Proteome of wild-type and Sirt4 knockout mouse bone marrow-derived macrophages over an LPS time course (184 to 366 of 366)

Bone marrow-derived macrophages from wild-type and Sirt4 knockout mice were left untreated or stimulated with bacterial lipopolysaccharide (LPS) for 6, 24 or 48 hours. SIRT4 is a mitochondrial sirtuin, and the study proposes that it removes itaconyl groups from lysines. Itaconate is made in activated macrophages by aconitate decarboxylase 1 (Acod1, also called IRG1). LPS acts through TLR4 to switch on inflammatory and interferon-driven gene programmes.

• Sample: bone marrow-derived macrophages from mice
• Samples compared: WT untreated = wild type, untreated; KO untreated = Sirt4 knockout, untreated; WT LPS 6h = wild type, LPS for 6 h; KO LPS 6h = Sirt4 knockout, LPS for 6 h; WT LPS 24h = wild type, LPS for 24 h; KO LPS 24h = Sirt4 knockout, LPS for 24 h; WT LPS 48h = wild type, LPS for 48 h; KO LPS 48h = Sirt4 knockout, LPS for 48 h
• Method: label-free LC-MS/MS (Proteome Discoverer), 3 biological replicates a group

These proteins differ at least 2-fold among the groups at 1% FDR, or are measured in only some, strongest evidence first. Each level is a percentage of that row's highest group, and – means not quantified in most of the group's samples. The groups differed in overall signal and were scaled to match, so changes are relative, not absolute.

gene,accession,protein_name,WT untreated,KO untreated,WT LPS 6h,KO LPS 6h,WT LPS 24h,KO LPS 24h,WT LPS 48h,KO LPS 48h
Clec4a1,Q80UI7,"C-type lectin domain family 4, member a1",39,29,35,54,77,91,100,100
Gdpd1,Q9CRY7,Lysophospholipase D GDPD1,23,26,20,15,25,29,100,42
Slc15a3,Q8BPX9,Solute carrier family 15 member 3,33,31,41,42,90,100,73,57
Tspo,P50637,Translocator protein,–,–,36,24,82,83,81,100
Ift22,Q9DAI2,Intraflagellar transport protein 22 homolog,28,43,29,47,84,100,77,69
Gm49391,A0A286YD17,"Predicted gene, 49391",86,87,79,100,65,26,–,24
Pld3,O35405,5'-3' exonuclease PLD3,87,100,99,84,57,58,39,44
Stat2,Q9QXJ2,Signal transducer and activator of transcription,32,30,33,37,100,85,81,55
Nr3c1,P06537,Glucocorticoid receptor,23,29,31,32,100,98,88,65
Plekha2,Q9ERS5,Pleckstrin homology domain-containing family A member 2,26,28,31,30,48,45,75,100
Prkaa1,Q5EG47,5'-AMP-activated protein kinase catalytic subunit alpha-1,34,30,36,29,56,36,78,100
Wdr37,Q8CBE3,WD repeat-containing protein 37,100,89,75,77,28,50,29,62
Msr1,P30204,Macrophage scavenger receptor types I and II,26,22,31,25,57,53,100,51
Lztfl1,Q9JHQ5,Leucine zipper transcription factor-like protein 1,34,21,62,57,85,78,91,100
Ccl5,P30882,C-C motif chemokine 5,–,–,100,67,99,75,39,26
Tlr3,Q99MB1,Toll-like receptor 3,48,17,70,69,95,94,82,100
Tle3,E0CXS9,Transducin-like enhancer of split 3,34,32,100,91,41,61,19,38
Parp12,Q8BZ20,Protein mono-ADP-ribosyltransferase PARP12,17,18,100,65,50,38,25,22
Pnp,P23492,Purine nucleoside phosphorylase,38,26,49,51,97,93,100,73
Ehd1,Q9WVK4,EH domain-containing protein 1,45,48,54,59,78,84,100,92
Dck,P43346,Deoxycytidine kinase,33,41,67,57,100,97,80,75
Oas1a,P11928,2'-5'-oligoadenylate synthase 1A,37,26,54,55,100,81,79,79
Inpp5b,Q8K337,"Type II inositol 1,4,5-trisphosphate 5-phosphatase",34,50,63,47,57,77,83,100
Gigyf2,Q6Y7W8,GRB10-interacting GYF protein 2,34,33,60,44,82,93,100,93
Trap1,Q9CQN1,"Heat shock protein 75 kDa, mitochondrial",93,100,81,71,58,56,51,33
Arhgap10,Q6Y5D8,Rho GTPase-activating protein 10,35,39,41,41,62,61,100,96
Rbms1,E9PZ21,"RNA binding motif, single stranded interacting protein 1",27,43,65,38,68,71,84,100
Rnf114,Q9ET26,E3 ubiquitin-protein ligase RNF114,35,42,59,47,100,100,90,84
Rab32,Q9CZE3,Ras-related protein Rab-32,38,38,43,47,68,65,100,87
Ube2l6,Q9QZU9,Ubiquitin/ISG15-conjugating enzyme E2 L6,34,38,59,57,100,85,64,56
Clec4d,Q9Z2H6,C-type lectin domain family 4 member D,20,–,31,–,60,33,100,95
Nup50,Q9JIH2,Nuclear pore complex protein Nup50,38,100,77,27,76,87,78,76
Ccdc25,Q78PG9,Coiled-coil domain-containing protein 25,45,30,65,68,100,82,72,55
Usp10,P52479,Ubiquitin carboxyl-terminal hydrolase 10,100,75,35,63,48,31,22,18
C5ar1,P30993,C5a anaphylatoxin chemotactic receptor 1,91,100,63,86,36,36,56,50
Samhd1,Q60710,Deoxynucleoside triphosphate triphosphohydrolase SAMHD1,47,50,57,63,100,97,96,89
Hnrnpc,Q9Z204,Heterogeneous nuclear ribonucleoproteins C1/C2,33,37,43,48,55,97,58,100
Atp13a1,Q9EPE9,Endoplasmic reticulum transmembrane helix translocase,92,80,100,39,87,84,93,85
Sec11c,D3Z5H3,Signal peptidase complex catalytic subunit SEC11,99,79,100,86,53,46,30,38
Lcn2,A0A0A6YW77,Lipocalin 2,35,31,61,52,100,69,88,87
Stxbp3,Q60770,Syntaxin-binding protein 3,30,35,23,44,47,100,63,50
Slc6a6,O35316,Sodium- and chloride-dependent taurine transporter,63,49,100,82,53,46,48,39
Nufip2,Q5F2E7,FMR1-interacting protein NUFIP2,26,20,26,–,81,70,100,72
Pltp,P55065,Phospholipid transfer protein,65,63,37,48,72,71,87,100
Acsl1,D3Z041,Long-chain-fatty-acid--CoA ligase,35,45,34,49,74,76,94,100
Timm50,Q9D880,Mitochondrial import inner membrane translocase subunit TIM50,56,56,46,49,70,68,100,94
Ogt,Q8CGY8,UDP-N-acetylglucosamine--peptide N-acetylglucosaminyltransferase 110 kDa subunit,21,31,100,64,85,62,74,74
Serpinb9,O08797,Leukocyte elastase inhibitor,33,32,50,47,82,96,100,96
Cdk5rap3,Q99LM2,CDK5 regulatory subunit-associated protein 3,100,90,95,78,60,51,41,48
Eif2ak2,Q03963,"Interferon-induced, double-stranded RNA-activated protein kinase",43,47,62,59,100,83,99,93
Fabp4,P04117,"Fatty acid-binding protein, adipocyte",66,78,31,96,83,100,73,92
Cybb,Q61093,NADPH oxidase 2,35,29,56,52,82,81,95,100
Tdrd7,A0A0A0MQD1,Tudor domain-containing protein 7,23,41,34,62,79,100,55,62
Eif2s3y,Q9Z0N2,"Eukaryotic translation initiation factor 2 subunit 3, Y-linked",29,32,43,31,71,70,100,83
Rpa2,Q62193,Replication protein A 32 kDa subunit,100,75,92,60,65,43,40,26
Hcls1,P49710,Hematopoietic lineage cell-specific protein,49,55,61,46,79,74,100,99
Dnase2,P56542,Deoxyribonuclease-2-alpha,100,93,80,83,66,62,47,47
Lemd3,Q9WU40,Inner nuclear membrane protein Man1,37,29,88,58,82,90,100,71
Cd72,P21855,B-cell differentiation antigen CD72,59,60,40,27,84,100,77,74
Pira2,F8VQ94,Paired-Ig-like receptor A2,100,93,90,61,41,44,34,33
Pgam1,Q9DBJ1,Phosphoglycerate mutase 1,41,33,57,63,76,74,81,100
Psme2,P97372,Proteasome activator complex subunit 2,49,52,51,57,84,83,100,88
Srm,Q64674,Spermidine synthase,98,81,100,78,52,44,37,44
Srxn1,A2AQU8,sulfiredoxin,63,23,87,61,86,88,99,100
Tgm2,P21981,Protein-glutamine gamma-glutamyltransferase 2,51,47,52,37,65,64,100,97
Pgm1,Q9D0F9,Phosphoglucomutase-1,48,37,39,51,79,48,100,95
Oasl2,Q9Z2F2,2'-5'-oligoadenylate synthase-like protein 2,39,34,95,74,93,87,100,97
Kctd12,A0A0R4J2B2,Potassium channel tetramerisation domain containing 12,54,37,73,63,92,75,100,84
Shc1,P98083,SHC-transforming protein 1,39,54,33,54,82,69,100,90
Arhgap18,Q8K0Q5,Rho GTPase-activating protein 18,83,97,83,84,69,100,41,45
Mrpl43,Q99N89,Large ribosomal subunit protein mL43,100,67,70,61,37,52,25,–
Trim21,Q62191,E3 ubiquitin-protein ligase TRIM21,50,50,87,70,99,100,86,78
Zyx,Q62523,Zyxin,40,47,64,69,92,100,61,64
Flnb,Q80X90,Filamin-B,31,27,41,37,100,56,62,72
Niban2,Q8R1F1,Protein Niban 2,80,100,66,41,75,76,66,59
Eif4a2,P10630,Eukaryotic initiation factor 4A-II,44,53,40,48,52,63,96,100
Isoc1,Q91V64,Isochorismatase domain-containing protein 1,32,93,84,97,36,86,92,100
Cd274,Q9EP73,Programmed cell death 1 ligand 1,–,–,39,31,94,100,76,69
Parp1,Q921K2,Poly [ADP-ribose] polymerase,100,97,81,91,46,74,47,42
Arl11,Q6P3A9,ADP-ribosylation factor-like protein 11,72,94,25,100,65,45,59,69
Ccdc88a,Q5SNZ0,Girdin,73,35,26,75,83,100,76,94
Aacs,Q9D2R0,Acetoacetyl-CoA synthetase,98,85,100,88,85,70,62,42
Pyhin1,Q8BV49,Pyrin and HIN domain-containing protein 1,53,35,99,85,99,100,87,78
Rmdn3,Q3UJU9,Regulator of microtubule dynamics protein 3,38,28,79,78,91,84,100,72
Nfam1,Q8R4V1,NFAT activation molecule 1,76,80,43,39,83,72,100,99
Plxnc1,Q9QZC2,Plexin-C1,70,96,65,100,30,32,26,30
Dop1b,Q3UHQ6,Protein DOP1B,100,54,43,43,31,40,53,70
Psme1,P97371,Proteasome activator complex subunit 1,56,46,81,57,86,83,100,83
Gbp9,Q8BTS3,Guanylate-binding protein 9,51,45,81,60,81,93,81,100
Fdps,Q920E5,Farnesyl pyrophosphate synthase,89,57,100,85,82,77,42,38
Raf1,Q99N57,RAF proto-oncogene serine/threonine-protein kinase,66,39,81,33,72,79,100,90
Dnajb1,Q3TYL7,DnaJ heat shock protein family (Hsp40) member B1,83,74,75,46,95,91,95,100
Bst1,A0A0R4J190,ADP-ribosyl cyclase/cyclic ADP-ribose hydrolase,–,–,–,–,32,39,69,100
Hadhb,Q99JY0,"Trifunctional enzyme subunit beta, mitochondrial",33,38,27,58,74,100,48,45
Cd36,Q08857,Platelet glycoprotein 4,77,100,50,74,47,60,40,56
Gsr,P47791,"Glutathione reductase, mitochondrial",51,42,51,48,59,57,100,69
Limd2,Q8BGB5,LIM domain-containing protein 2,53,56,42,37,84,69,86,100
Cycs,P62897,"Cytochrome c, somatic",100,90,95,90,42,44,64,67
Sf3b4,Q8QZY9,Splicing factor 3B subunit 4,64,100,93,84,92,100,33,94
Bckdk,O55028,Branched-chain alpha-ketoacid dehydrogenase kinase,73,74,100,59,38,42,32,35
Fam162a,Q9D6U8,Protein FAM162A,36,31,32,32,41,45,100,84
Plod3,Q9R0E1,Multifunctional procollagen lysine hydroxylase and glycosyltransferase LH3,47,52,55,65,100,96,82,69
Vta1,Q9CR26,Vacuolar protein sorting-associated protein VTA1 homolog,51,58,42,43,72,72,100,98
Apoe,P08226,Apolipoprotein E,100,86,45,55,42,61,66,75
Skap2,Q3UND0,Src kinase-associated phosphoprotein 2,52,58,50,50,77,70,100,96
Tnpo3,Q6P2B1,Transportin-3,40,100,38,45,79,43,37,33
Adar,Q99MU3,Double-stranded RNA-specific adenosine deaminase,44,37,46,64,100,86,87,71
Chil3,O35744,Chitinase-like protein 3,88,100,50,84,53,76,33,51
Uba7,Q9DBK7,Ubiquitin-like modifier-activating enzyme 7,39,35,85,44,98,71,100,92
Baiap2,Q8BKX1,BAR/IMD domain-containing adapter protein 2,100,95,45,76,36,77,32,32
Rock2,A0A1Y7VMN0,Rho-associated protein kinase 2,75,60,67,50,64,61,100,85
Oas3,Q8VI93,2'-5'-oligoadenylate synthase 3,47,50,66,61,62,94,77,100
Vamp7,P70280,Vesicle-associated membrane protein 7,69,36,40,69,78,51,45,100
Sec24b,Q80ZX0,"SEC24 homolog B, COPII coat complex component",38,36,39,75,93,96,99,100
Tuba1c,P68373,Tubulin alpha-1C chain,64,33,72,76,86,80,100,88
Prkcsh,O08795,Glucosidase 2 subunit beta,55,44,46,79,100,97,71,78
Fcgr1,P26151,High affinity immunoglobulin gamma Fc receptor I,44,53,55,43,87,100,100,99
Npl,Q9DCJ9,N-acetylneuraminate lyase,35,42,50,56,49,54,81,100
Cyba,Q61462,Cytochrome b-245 light chain,55,60,47,65,92,98,100,79
Urod,P70697,Uroporphyrinogen decarboxylase,69,60,100,51,46,37,40,35
Lpcat2,Q8BYI6,Lysophosphatidylcholine acyltransferase 2,47,57,42,49,38,58,100,93
Cyb5r1,Q9DB73,NADH-cytochrome b5 reductase 1,44,51,36,42,67,44,41,100
Filip1l,E0CYH7,Filamin A interacting protein 1-like,36,34,82,42,68,74,100,85
Crkl,P47941,Crk-like protein,79,51,100,57,48,49,88,69
Plin3,Q9DBG5,Perilipin-3,100,96,100,73,55,49,47,37
Atm,Q62388,Serine-protein kinase ATM,43,40,44,40,100,81,63,55
Nnt,Q61941,"NAD(P) transhydrogenase, mitochondrial",97,100,73,79,43,81,63,76
Ifngr1,P15261,Interferon gamma receptor 1,86,100,–,–,36,40,76,72
Aldh2,P47738,"Aldehyde dehydrogenase, mitochondrial",77,100,82,65,56,51,48,57
Hk2,O08528,Hexokinase-2,67,47,62,66,81,90,100,97
Mpi,Q924M7,Mannose-6-phosphate isomerase,92,95,100,88,72,61,43,68
Mov10,D3Z3E8,RNA helicase,36,41,43,48,77,92,100,88
Fcgr3,A0A0B4J1M6,"Fc receptor, IgG, low affinity III",100,93,97,89,47,47,45,60
Atg16l1,Q8C0J2,Autophagy-related protein 16-1,50,65,49,38,53,53,100,93
Tpt1,P63028,Translationally-controlled tumor protein,70,44,89,97,100,94,86,73
Cebpb,P28033,CCAAT/enhancer-binding protein beta,52,38,100,90,95,92,68,63
Acadm,P45952,"Medium-chain specific acyl-CoA dehydrogenase, mitochondrial",83,100,74,53,47,86,42,47
Irf5,F6Z6C6,Interferon regulatory factor 5,58,63,69,56,100,96,58,46
Ptpmt1,Q66GT5,Phosphatidylglycerophosphatase and protein-tyrosine phosphatase 1,39,73,40,81,65,57,78,100
Ube2z,Q3UE37,Ubiquitin-conjugating enzyme E2 Z,57,50,48,74,92,85,100,93
Pitpna,P53810,Phosphatidylinositol transfer protein alpha isoform,51,38,59,74,100,80,86,78
Hsd17b4,P51660,Peroxisomal multifunctional enzyme type 2,38,66,75,76,74,86,84,100
Gsdmd,Q9D8T2,Gasdermin-D,55,45,55,55,80,85,100,81
Ndufs6,P52503,"NADH dehydrogenase [ubiquinone] iron-sulfur protein 6, mitochondrial",76,100,62,72,48,55,50,43
Nudt16l1,Q8VHN8,Tudor-interacting repair regulator protein,100,90,76,82,56,59,38,48
Dpf2,D3Z5N6,Double PHD fingers 2,79,41,100,61,58,52,39,39
Cadm1,Q8R5M8,Cell adhesion molecule 1,88,100,54,54,45,50,60,42
Fam177a1,Q8BR63,Protein FAM177A1,59,49,100,88,84,76,97,87
Snx8,Q8CFD4,Sorting nexin-8,84,74,51,100,76,66,46,39
Rilpl2,Q99LE1,RILP-like protein 2,58,48,64,79,98,86,96,100
Abr,A0A571BG95,Active breakpoint cluster region-related protein,47,68,49,63,77,87,89,100
Ascc3,E9PZJ8,Activating signal cointegrator 1 complex subunit 3,–,–,45,–,78,60,100,91
Ppfibp1,Q8C8U0,Liprin-beta-1,43,45,100,97,63,50,41,62
Sp110,Q8BVK9,Sp110 nuclear body protein,56,49,82,73,100,82,78,68
Hnrnpa1,P49312,Heterogeneous nuclear ribonucleoprotein A1,80,65,100,67,75,69,63,42
Alcam,Q61490,CD166 antigen,96,100,87,77,65,52,52,45
Edf1,Q9JMG1,Endothelial differentiation-related factor 1,77,72,62,46,98,84,87,100
Irgm1,Q60766,Immunity-related GTPase family M protein 1,50,53,68,71,100,91,81,90
Pigs,Q6PD26,GPI-anchor transamidase component PIGS,58,41,82,70,100,92,71,50
Slc3a2,P10852,Amino acid transporter heavy chain SLC3A2,57,47,49,51,100,95,70,82
Ncf4,P97369,Neutrophil cytosol factor 4,52,43,56,61,99,79,100,92
Man2b1,O09159,Lysosomal alpha-mannosidase,84,100,53,77,62,62,47,62
Ctsl,P06797,Procathepsin L,88,91,49,54,60,82,81,100
Pcyt1a,P49586,Choline-phosphate cytidylyltransferase A,85,100,85,71,49,59,55,62
C3ar1,O09047,C3a anaphylatoxin chemotactic receptor,74,100,71,89,65,67,45,55
Znf622,Q91VY9,Cytoplasmic 60S subunit biogenesis factor ZNF622,100,93,79,72,53,60,43,47
Cox6c,Q9CPQ1,Cytochrome c oxidase subunit 6C,93,100,75,96,46,55,47,62
Galk2,Q8BUU7,Galactokinase 2,95,100,81,92,46,78,62,76
Washc2,Q6PGL7,WASH complex subunit 2,96,100,82,94,56,50,57,59
Arsb,A0A0R4J138,Arylsulfatase B,100,89,71,75,55,60,48,61
Rhoa,Q9QUI0,Transforming protein RhoA,60,47,58,94,98,89,100,89
Dennd10,Q9D8N2,DENN domain-containing protein 10,49,52,52,55,78,89,87,100
Mthfd1,Q922D8,"C-1-tetrahydrofolate synthase, cytoplasmic",48,64,78,66,100,88,87,85
Usp18,Q9WTV6,Ubl carboxyl-terminal hydrolase 18,49,58,100,89,95,92,94,71
Rps29,P62274,Small ribosomal subunit protein uS14,47,46,100,84,96,97,91,89
Atp6ap2,Q9CYN9,Renin receptor,49,58,60,58,75,81,95,100
Ifi211,P0DOV1,Interferon-activable protein 211,45,50,95,85,100,77,84,76
Nasp,Q99MD9,Nuclear autoantigenic sperm protein,93,55,100,70,62,66,61,49
Nfu1,A0A0N4SUH8,"NFU1 iron-sulfur cluster scaffold homolog, mitochondrial",97,100,91,46,61,64,67,65
Cnrip1,Q5M8N0,CB1 cannabinoid receptor-interacting protein 1,100,56,48,53,80,83,77,78
Sh3bgrl2,A0A087WS96,SH3 domain-binding glutamic acid-rich-like protein,48,51,84,86,74,82,75,100
Ndufb4,Q9CQC7,NADH dehydrogenase [ubiquinone] 1 beta subcomplex subunit 4,85,100,89,83,76,74,49,64
Selenof,A0A0R4J0K1,Selenoprotein F,54,100,76,50,99,69,98,98